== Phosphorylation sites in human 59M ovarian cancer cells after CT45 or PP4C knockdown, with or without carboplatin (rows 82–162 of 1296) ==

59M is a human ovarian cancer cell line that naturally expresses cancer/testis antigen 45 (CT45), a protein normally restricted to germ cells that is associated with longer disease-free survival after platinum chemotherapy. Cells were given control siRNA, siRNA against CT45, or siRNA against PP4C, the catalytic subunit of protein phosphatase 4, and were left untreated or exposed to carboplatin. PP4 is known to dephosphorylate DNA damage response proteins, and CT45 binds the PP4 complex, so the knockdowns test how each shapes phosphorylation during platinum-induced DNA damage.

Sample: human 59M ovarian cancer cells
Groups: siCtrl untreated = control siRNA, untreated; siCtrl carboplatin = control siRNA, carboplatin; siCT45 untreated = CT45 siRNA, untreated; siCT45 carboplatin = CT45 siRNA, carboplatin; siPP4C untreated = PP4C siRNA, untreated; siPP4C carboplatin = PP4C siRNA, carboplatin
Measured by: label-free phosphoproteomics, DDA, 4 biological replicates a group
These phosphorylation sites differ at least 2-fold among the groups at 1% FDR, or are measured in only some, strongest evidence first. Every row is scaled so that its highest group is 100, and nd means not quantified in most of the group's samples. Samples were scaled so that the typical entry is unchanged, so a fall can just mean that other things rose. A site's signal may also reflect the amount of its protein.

symbol	site	protein_id	description	siCtrl untreated	siCtrl carboplatin	siCT45 untreated	siCT45 carboplatin	siPP4C untreated	siPP4C carboplatin
SRRM2	S1857	Q9UQ35	Serine/arginine repetitive matrix protein 2	nd	38	9	100	22	41
CASC3	S125	O15234	Protein CASC3	100	27	98	28	29	30
BMP2K	S1031	Q9NSY1	BMP-2-inducible protein kinase	33	26	100	89	51	38
TNS1	S1228	Q9HBL0	Tensin-1	15	15	58	67	43	100
SPAG9	S733	O60271	C-Jun-amino-terminal kinase-interacting protein 4	88	nd	100	nd	26	21
ZCCHC8	S427	Q6NZY4	Zinc finger CCHC domain-containing protein 8	10	nd	100	nd	nd	nd
NME2	S120	P22392	Nucleoside diphosphate kinase B	100	54	68	31	57	21
ENSA	S109	O43768	Alpha-endosulfine	84	100	26	19	51	40
SPAG9	S730	O60271	C-Jun-amino-terminal kinase-interacting protein 4	79	27	100	14	47	34
HTATSF1	S579	O43719	17S U2 SnRNP complex component HTATSF1	100	73	61	27	73	48
POGZ	S1367	Q7Z3K3	Pogo transposable element with ZNF domain	18	100	14	13	16	nd
BAIAP2	S454	Q9UQB8	BAR/IMD domain-containing adapter protein 2	100	77	46	28	88	65
HRH1	S275	P35367	Histamine H1 receptor	22	nd	100	nd	8	14
CLK3	S133 and/or S135	P49761	Dual specificity protein kinase CLK3	68	100	99	20	89	11
LIMA1	S362	Q9UHB6	LIM domain and actin-binding protein 1	100	88	40	24	59	50
NASP	S421	P49321	Nuclear autoantigenic sperm protein	46	100	25	32	56	75
NKTR	S1061 and/or S1062	P30414	NK-tumor recognition protein	43	19	100	59	61	45
ADAMTSL1	Y226 and/or T229 and/or T231	Q8N6G6	ADAMTS-like protein 1	20	100	11	7	12	18
HDGF	S133	P51858	Hepatoma-derived growth factor	19	11	100	6	8	8
RAI14	S335	Q9P0K7	Ankycorbin	27	100	21	42	18	90
RRP1B	S736	Q14684	Ribosomal RNA processing protein 1 homolog B	9	6	12	100	6	6
DCDC2	S270	Q9UHG0	Doublecortin domain-containing protein 2	100	77	52	35	31	28
CHEK1	S317	O14757	Serine/threonine-protein kinase Chk1	19	59	20	33	39	100
SRRM2	S1905	Q9UQ35	Serine/arginine repetitive matrix protein 2	100	65	nd	14	94	51
TRIM24	S771	O15164	Transcription intermediary factor 1-alpha	25	63	29	53	37	100
FNDC3A	S206	Q9Y2H6	Fibronectin type-III domain-containing protein 3A	nd	21	nd	100	67	61
PRP4K	S381	Q13523	Serine/threonine-protein kinase PRP4 homolog	62	26	100	42	30	23
UFD1	S245	Q92890	Ubiquitin recognition factor in ER-associated degradation protein 1	29	41	64	75	82	100
PIKFYVE	S1754	Q9Y2I7	1-phosphatidylinositol 3-phosphate 5-kinase	100	72	38	24	31	21
CAMK2D	T336	Q13557	Calcium/calmodulin-dependent protein kinase type II subunit delta	28	12	42	21	100	77
ARVCF	S343	O00192	Splicing regulator ARVCF	100	90	27	27	nd	52
TJP2	T445	Q9UDY2	Tight junction protein 2	14	57	6	61	100	66
SMC5	T10	Q8IY18	Structural maintenance of chromosomes protein 5	23	34	44	nd	72	100
SRRM2	S456	Q9UQ35	Serine/arginine repetitive matrix protein 2	70	32	100	29	22	26
REPS1	T544	Q96D71	RalBP1-associated Eps domain-containing protein 1	nd	nd	nd	8	nd	100
HDAC7	S155	Q8WUI4	Histone deacetylase 7	100	70	7	50	48	47
MPHOSPH8	S164	Q99549	M-phase phosphoprotein 8	64	100	25	25	47	49
NSMCE3	S57	Q96MG7	Non-structural maintenance of chromosomes element 3 homolog	nd	37	nd	24	13	100
SPAG9	S183	O60271	C-Jun-amino-terminal kinase-interacting protein 4	38	58	84	100	16	61
ZNF185	S519	O15231	Zinc finger protein 185	19	42	91	100	71	78
EPB41L4A	S464 and/or S468	Q9HCS5	Band 4.1-like protein 4A	100	81	21	46	49	39
AHNAK2	T296	Q8IVF2	Protein AHNAK2	11	100	nd	9	nd	11
ZNF185	T447	O15231	Zinc finger protein 185	35	34	100	63	61	73
DCLK1	S330	O15075	Serine/threonine-protein kinase DCLK1	26	22	100	72	20	28
SRRM2	S2690	Q9UQ35	Serine/arginine repetitive matrix protein 2	27	34	85	100	57	83
SRRM2	S901	Q9UQ35	Serine/arginine repetitive matrix protein 2	22	33	93	100	54	58
MKI67	S1131	P46013	Proliferation marker protein Ki-67	nd	73	18	66	76	100
TCOF1	S1227	Q13428	Treacle protein	49	57	64	100	40	10
LRP12	S652	Q9Y561	Low-density lipoprotein receptor-related protein 12	54	46	100	88	32	38
OGFR	S361	Q9NZT2	Opioid growth factor receptor	20	nd	30	nd	41	100
SCAF11	S830 and/or S832	Q99590	Protein SCAF11	61	nd	100	nd	17	nd
KIAA1217	S361	Q5T5P2	Sickle tail protein homolog	97	100	52	14	70	65
RBM12	S420	Q9NTZ6	RNA-binding protein 12	85	10	100	30	76	nd
BAZ1B	S1342	Q9UIG0	Tyrosine-protein kinase BAZ1B	100	64	25	24	41	22
PTMA	T8	P06454	Prothymosin alpha	27	29	45	44	86	100
KIAA1217	S357	Q5T5P2	Sickle tail protein homolog	100	90	47	13	63	58
VPS4A	S97	Q9UN37	Vacuolar protein sorting-associated protein 4A	100	63	67	30	73	27
ABLIM3	S277	O94929	Actin-binding LIM protein 3	32	17	44	100	39	45
CAMK2D	T331	Q13557	Calcium/calmodulin-dependent protein kinase type II subunit delta	12	45	100	42	63	56
RGPD4/RGPD5	T780 and/or S782	Q7Z3J3	RanBP2-like and GRIP domain-containing protein 4	nd	51	nd	11	100	nd
LMNA	S636	P02545	Prelamin-A/C	41	44	28	61	76	100
NRK	S852	Q7Z2Y5	Nik-related protein kinase	67	52	31	100	19	36
CALD1	S759	Q05682	Caldesmon	10	49	15	100	87	69
MARCKSL1	S22	P49006	MARCKS-related protein	100	66	36	26	77	72
HEATR6	S336	Q6AI08	HEAT repeat-containing protein 6	25	50	100	80	74	58
AASDHPPT	S258	Q9NRN7	L-aminoadipate-semialdehyde dehydrogenase-phosphopantetheinyl transferase	26	61	27	36	51	100
BMP2K	S1029	Q9NSY1	BMP-2-inducible protein kinase	33	37	91	100	47	53
EIF5B	S107	O60841	Eukaryotic translation initiation factor 5B	75	65	100	73	71	12
SRRM2	S1233	Q9UQ35	Serine/arginine repetitive matrix protein 2	10	45	21	75	33	100
RETREG3	T307	Q86VR2	Reticulophagy regulator 3	nd	100	77	8	nd	nd
NEXN	T158	Q0ZGT2	Nexilin	22	17	50	100	9	48
INTS3	S1035 and/or S1040 and/or S1042	Q68E01	Integrator complex subunit 3	nd	11	100	nd	nd	23
TBC1D5	S558	Q92609	TBC1 domain family member 5	49	59	85	15	85	100
PNN	S694	Q9H307	Pinin	41	18	100	28	64	46
MAP1B	S1443	P46821	Microtubule-associated protein 1B	45	38	100	95	47	55
MAP7	S183	Q14244	Ensconsin	100	87	39	nd	23	35
DCLK1	S337	O15075	Serine/threonine-protein kinase DCLK1	26	42	36	100	22	16
ARHGAP1	S51	Q07960	Rho GTPase-activating protein 1	32	29	100	60	63	98
MAPK8IP3	S365	Q9UPT6	C-Jun-amino-terminal kinase-interacting protein 3	100	93	30	29	32	27
SRGAP1	T1001	Q7Z6B7	SLIT-ROBO Rho GTPase-activating protein 1	76	47	90	100	13	84
BAZ1B	S167	Q9UIG0	Tyrosine-protein kinase BAZ1B	30	56	20	47	35	100